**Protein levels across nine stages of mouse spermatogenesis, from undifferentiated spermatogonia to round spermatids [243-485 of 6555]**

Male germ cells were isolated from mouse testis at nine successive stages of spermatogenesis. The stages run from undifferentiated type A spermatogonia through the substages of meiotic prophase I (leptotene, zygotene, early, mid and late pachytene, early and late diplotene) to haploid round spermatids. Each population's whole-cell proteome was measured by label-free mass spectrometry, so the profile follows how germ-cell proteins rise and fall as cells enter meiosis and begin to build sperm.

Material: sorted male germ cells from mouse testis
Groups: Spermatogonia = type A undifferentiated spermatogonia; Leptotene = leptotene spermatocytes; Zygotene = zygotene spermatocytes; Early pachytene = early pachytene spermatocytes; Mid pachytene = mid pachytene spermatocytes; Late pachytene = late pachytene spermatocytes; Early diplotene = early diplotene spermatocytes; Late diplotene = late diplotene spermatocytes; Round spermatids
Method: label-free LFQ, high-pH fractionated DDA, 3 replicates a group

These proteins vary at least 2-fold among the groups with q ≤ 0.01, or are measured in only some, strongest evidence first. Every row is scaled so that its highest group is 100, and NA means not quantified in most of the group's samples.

gene name	Spermatogonia	Leptotene	Zygotene	Early pachytene	Mid pachytene	Late pachytene	Early diplotene	Late diplotene	Round spermatids
Tubb5	100	6	7	4	1	<1	<1	NA	3
Chac2	<1	<1	<1	<1	5	15	100	92	78
Ccdc65	3	12	<1	<1	12	35	56	52	100
Sh3d21	NA	<1	3	4	NA	NA	NA	<1	100
Oxct2a/Oxct2b	NA	13	26	38	7	<1	<1	5	100
Tmsb4x	100	6	6	8	4	2	4	4	13
Sgpl1	61	56	100	63	12	5	3	4	9
Dnah2	1	4	1	1	<1	12	32	100	69
Hnrnph2	100	34	37	26	8	4	1	4	11
Anxa11	100	81	52	47	17	9	7	5	12
Anxa2	100	7	6	9	5	3	4	6	10
Hormad1	2	27	89	100	67	52	29	23	21
Ccnb3	NA	<1	100	28	<1	NA	NA	NA	NA
Abca5	<1	7	67	64	73	81	100	89	74
Flna	100	40	28	24	12	6	5	5	12
Dynlrb2	NA	NA	1	2	11	26	30	84	100
Dennd5b	6	12	3	7	47	95	100	99	52
Talpid3	1	1	15	28	61	76	82	100	62
Flywch1	<1	1	3	5	25	57	57	100	87
Dock11	87	100	59	39	4	<1	<1	<1	1
Vps13a	6	18	17	15	20	46	73	100	100
Plcg2	100	8	1	1	<1	<1	<1	<1	<1
Rsph3a/Rsph3b	4	<1	<1	1	38	61	43	70	100
Lztfl1	6	12	14	20	51	67	76	84	100
Dlat	12	6	11	18	40	56	84	100	83
Nol9	100	23	16	10	4	<1	<1	<1	1
Myl9	100	85	47	44	10	2	3	8	62
Fermt2	52	100	41	30	6	1	<1	<1	5
Stambp	6	14	7	11	97	100	73	61	64
Smc1a	100	23	5	4	<1	<1	1	<1	4
H1-6	<1	7	12	15	22	46	57	100	59
Pla2g6	<1	1	2	3	18	31	47	64	100
Mcmbp	71	100	68	29	19	11	2	<1	10
Ccdc89	<1	NA	<1	<1	4	16	81	90	100
Syce2	4	24	100	85	93	81	63	34	41
Dnmt3a	24	100	29	6	1	NA	<1	<1	2
Mov10	100	35	24	17	6	4	<1	<1	5
Gpkow	47	100	79	46	16	5	3	2	6
Gpx4	5	6	7	8	12	18	40	67	100
Dnai4	<1	3	3	2	<1	12	47	100	70
Slc25a21	NA	<1	NA	2	20	63	87	100	27
Anxa1	100	2	2	3	<1	<1	NA	<1	<1
Ak8	<1	<1	<1	NA	3	4	10	12	100
Dlg1	30	100	72	46	14	6	1	4	11
Ift22	5	9	9	16	52	56	89	94	100
Odad4	<1	<1	7	6	14	27	38	42	100
Dync2i1	8	6	8	18	66	91	100	94	90
Golga1	5	11	14	13	22	44	65	100	82
Cul7	100	33	3	9	<1	NA	NA	NA	<1
Wdr19	4	3	8	13	54	86	90	100	85
Fbxo3	3	20	23	50	100	84	69	41	44
Clcn5	45	52	100	46	10	2	5	5	5
Mapk14	55	100	45	17	8	6	3	1	6
Sgsm3	9	100	45	10	2	1	5	12	26
Hagh	9	6	8	9	22	43	59	89	100
Nedd4l	100	61	17	19	11	11	7	2	1
Efhd1	10	3	3	3	18	41	97	100	48
Nlrp4c	100	45	18	12	3	1	<1	<1	2
Adarb1	18	36	100	66	9	4	<1	<1	4
Abi1	99	100	61	41	9	2	<1	<1	7
Capn11	1	NA	NA	NA	3	23	55	73	100
Ptgr1	100	2	3	3	<1	<1	<1	<1	<1
Spata33	<1	3	2	9	41	63	49	58	100
Rgs12	7	12	43	100	86	32	2	1	4
Ift70a2	NA	NA	1	6	49	92	99	100	50
Rrm1	82	100	38	21	10	9	6	6	15
Ift172	6	8	8	23	73	85	94	100	93
Hook2	9	2	NA	<1	9	23	31	62	100
Piwil2	13	8	10	31	94	100	84	78	52
Lrrc34	1	2	<1	2	18	25	27	39	100
Xrcc4	5	7	5	10	55	72	81	100	59
H1-9	NA	1	7	3	NA	NA	<1	3	100
Nip7	92	100	61	44	26	11	<1	1	5
Ddx10	72	100	83	61	22	15	8	<1	11
Maob	100	1	<1	<1	<1	1	<1	<1	<1
Rbm44	14	14	5	13	47	58	70	100	54
Xlr	2	27	100	86	52	40	36	37	44
Khdrbs3	7	8	3	11	50	55	81	100	95
Kmt2b	85	100	90	72	8	<1	<1	1	6
Dnah1	6	6	3	2	17	37	72	100	85
Gaa	37	100	58	46	22	10	5	2	7
Myh9	100	34	33	35	12	8	5	10	26
Fam170a	11	NA	NA	<1	26	27	89	95	100
Lamb2	3	95	100	57	1	NA	<1	NA	<1
Pygb	100	39	32	25	13	9	8	7	11
Rock1	38	100	77	57	16	3	2	3	16
Sccpdh	4	5	11	22	49	52	45	100	92
Taf4b	15	58	100	45	7	4	3	2	4
Map7d2	44	100	99	66	20	10	6	2	10
Irf2bp2	100	2	<1	<1	NA	NA	NA	NA	NA
Fads2	100	73	15	15	11	5	1	1	7
Cchcr1	2	3	1	4	43	61	53	74	100
Mcm5	100	87	60	44	25	14	10	7	16
Aldh1a1	100	33	27	32	14	6	11	7	30
Gkap1	6	13	18	20	26	35	62	97	100
Txndc5	100	9	10	10	4	1	2	2	4
Tbcel	8	11	14	24	66	86	94	100	85
Usp4	37	8	12	26	77	100	85	83	100
Ift57	2	5	4	12	60	62	100	83	87
Lin9	2	6	10	24	58	68	84	100	61
Ift70a1	4	4	7	14	60	77	100	82	58
Tpx2	14	24	6	19	34	46	63	100	29
Dhx58	<1	NA	NA	<1	<1	25	52	100	75
Cyct	10	7	5	15	49	57	86	100	57
Casp3	100	17	9	21	3	3	<1	NA	1
Ncoa5	8	14	33	49	79	84	91	100	79
Catspere	NA	NA	<1	<1	4	15	75	100	29
Nudt19	38	83	100	64	12	2	2	1	2
Spag1	11	8	8	12	41	66	77	100	94
Cfap300	7	7	11	17	61	87	84	100	91
Mdc1	8	16	44	55	93	100	91	100	65
Nxn	11	13	6	5	20	66	100	94	78
Wdhd1	72	100	66	40	20	13	8	6	13
Fam118b	9	7	9	13	38	59	85	97	100
Dnai2	NA	<1	NA	<1	NA	<1	2	33	100
Mcm2	100	86	56	43	21	14	11	8	15
Antkmt	5	1	1	9	36	73	97	100	44
Hmgb3	76	100	72	46	20	13	9	6	14
Katnip	1	NA	1	6	76	96	88	100	41
Tex12	4	27	100	92	91	73	62	44	43
Tdrd9	10	14	6	32	100	85	74	55	51
Slc25a13	100	15	33	31	2	<1	<1	<1	1
Camk4	18	100	53	33	6	5	1	1	15
Cenpv	7	8	11	12	27	41	59	100	68
Mier3	<1	11	7	29	75	81	100	87	68
Mcm3	100	100	61	46	26	14	9	8	16
Stk33	2	1	4	11	31	46	59	100	77
Meioc	5	37	40	60	82	100	89	75	42
Traf3ip1	4	10	13	17	55	71	87	100	82
Vwa5a	100	<1	NA	<1	<1	NA	NA	NA	NA
Pkm	100	16	15	13	11	8	8	7	10
Pdcd11	100	69	58	45	22	13	11	5	11
Dpcd	5	<1	<1	9	49	84	73	77	100
Rnaseh2b	100	72	43	31	16	11	1	NA	9
Spag17	NA	<1	<1	2	24	47	73	100	70
Kiaa0319l	3	42	100	67	39	39	38	41	50
Dnmt1	100	94	42	27	20	11	7	6	14
Naalad2	100	2	<1	<1	NA	<1	<1	1	2
Las1l	100	27	30	20	7	3	<1	1	1
Slc25a5	100	9	12	10	4	2	4	5	9
Eps8l3	<1	NA	NA	NA	23	40	39	91	100
Prss21	NA	NA	3	4	<1	1	23	86	100
Cdyl	81	100	43	46	3	<1	NA	NA	23
Adissp	6	13	12	18	42	59	98	100	88
Bacc1	100	75	45	40	19	4	5	4	9
Fbxl19	100	17	12	7	6	2	2	2	3
Jam3	1	76	88	99	100	59	57	48	42
Uqcrh	4	90	21	12	3	8	20	36	100
Pwwp3a	24	19	7	27	59	81	76	100	59
Stra8	3	100	4	<1	NA	NA	NA	NA	NA
Acsf2	100	24	20	19	9	5	4	6	11
Sprtn	<1	2	7	19	71	100	64	32	31
Pea15	100	7	3	7	<1	NA	<1	<1	<1
Arpc1b	100	26	12	16	3	2	<1	<1	4
Tsr1	100	64	78	56	25	15	7	1	13
Cdk4	100	<1	<1	<1	1	<1	<1	NA	NA
Hmox1	100	1	<1	<1	NA	NA	NA	NA	<1
Sephs2	4	7	5	9	38	42	96	99	100
Anxa7	100	16	14	17	7	6	5	8	12
Sdf2l1	4	32	66	61	41	63	100	72	65
Kcna7	5	100	40	36	19	13	10	12	18
Wiz	50	100	35	32	16	10	2	1	6
Psip1	9	11	12	23	40	59	91	100	80
Ftl1	79	82	100	61	20	9	4	3	9
Znf385a	3	8	6	38	41	49	99	100	90
Tdrp	7	2	3	13	53	100	66	64	56
Arsb	100	<1	<1	<1	<1	<1	<1	<1	<1
Cbfb	18	100	17	12	2	2	1	<1	<1
Pip4k2b	100	34	8	8	1	1	2	3	2
Larp1	37	11	9	13	40	58	89	100	89
Phf2	11	12	10	13	4	29	49	100	40
Senp2	2	24	35	54	93	100	88	83	39
Syce3	3	14	68	93	100	61	28	10	44
Fyttd1	9	7	9	27	74	100	91	99	56
Tacc1	3	1	<1	15	73	100	80	63	39
Stk36	<1	8	8	18	37	56	62	52	100
Stk39	15	7	5	4	48	74	75	85	100
Fnip1	2	26	25	26	67	100	61	30	25
Adam18	NA	NA	3	3	3	16	48	100	89
Trim69	<1	2	<1	NA	<1	2	6	11	100
Ogt	100	45	22	18	8	6	4	2	8
Apba1	4	5	3	5	44	54	81	100	53
Pde3b	<1	2	<1	1	22	44	100	36	24
Dstn	100	15	13	11	8	7	7	6	11
Cks2	19	5	20	57	66	100	77	56	36
Dnaaf9	4	17	17	32	76	81	82	86	100
Zc3hav1	14	6	2	1	NA	<1	100	96	70
Ctps2	100	1	<1	1	<1	<1	<1	NA	<1
Paip1	6	16	23	42	80	66	100	94	65
Ddt	9	7	8	14	42	57	70	96	100
Zyx	100	42	17	18	11	7	3	NA	6
Mcm6	100	88	52	42	24	15	11	9	17
Meikin	NA	NA	5	20	97	100	98	93	52
H2al1a	NA	8	5	8	3	3	NA	2	100
Cspp1	3	14	15	36	62	82	94	100	49
Stn1	82	22	2	41	81	95	100	65	60
Nptn	71	52	100	59	11	3	3	2	5
Ift56	5	7	15	28	75	91	100	90	80
Mageb4	100	51	36	31	15	9	9	7	12
Wdr62	8	12	13	17	41	64	77	93	100
Dkkl1	<1	<1	<1	2	8	16	14	32	100
Atr	8	23	80	85	100	87	66	39	43
Pgp	12	12	9	10	21	39	57	76	100
Gart	93	100	65	43	29	18	10	9	18
Zup1	2	3	11	11	54	97	100	48	42
Ythdc2	8	57	94	89	97	100	89	79	61
Fhl3	100	89	43	29	10	6	5	4	7
Itsn2	14	100	70	50	20	6	2	1	7
Tdrd12	10	6	8	22	77	93	100	56	39
As3mt	11	2	7	15	60	100	91	86	80
Ldhb	100	15	19	21	10	5	9	8	18
Grb2	37	100	42	30	16	12	9	7	11
Ube2m	6	11	10	16	51	63	67	76	100
Tsks	NA	<1	7	6	<1	NA	NA	<1	100
Hpca	7	3	2	1	65	26	100	25	55
Rictor	56	100	76	54	20	7	5	2	6
Slc2a8	1	3	2	2	2	3	27	68	100
Bbs1	4	3	14	26	72	97	100	87	63
H2-D1/H2-L	15	26	93	100	7	2	2	2	2
Pgap1	58	84	100	47	9	1	2	2	4
Nsun5	88	100	54	21	4	4	1	<1	3
Pwp2	91	100	79	62	35	21	13	6	14
Diablo	3	6	17	33	44	56	82	100	75
Rras	91	100	75	77	9	2	1	2	4
Syngr4	NA	3	12	16	46	30	43	73	100
Pus7	76	100	48	40	22	11	9	6	12
Cby2	<1	3	15	33	9	2	NA	NA	100
Sugt1	23	9	10	14	32	46	57	60	100
Als2	100	34	26	21	3	2	1	<1	4
Izumo4	NA	NA	<1	<1	NA	1	13	30	100
Tipin	50	100	45	24	20	10	5	3	8
Fahd2a	1	5	10	12	18	38	64	100	86
Mri1	100	24	10	4	3	2	2	2	2
Msi2	100	26	7	6	<1	NA	NA	NA	2
Fahd1	78	3	5	5	14	34	55	64	100
Kifap3	7	5	10	23	68	71	77	83	100
Ntpcr	7	6	7	9	36	43	83	95	100
Cfap57	<1	<1	<1	3	49	69	93	86	100
Dock9	53	100	63	22	4	<1	<1	NA	<1
Utp25	100	77	46	28	12	13	4	2	6
Arhgdib	100	<1	<1	<1	2	3	3	3	<1
Stat5b	100	54	15	8	<1	NA	NA	3	NA
Hs1bp3	100	29	15	10	4	2	3	2	3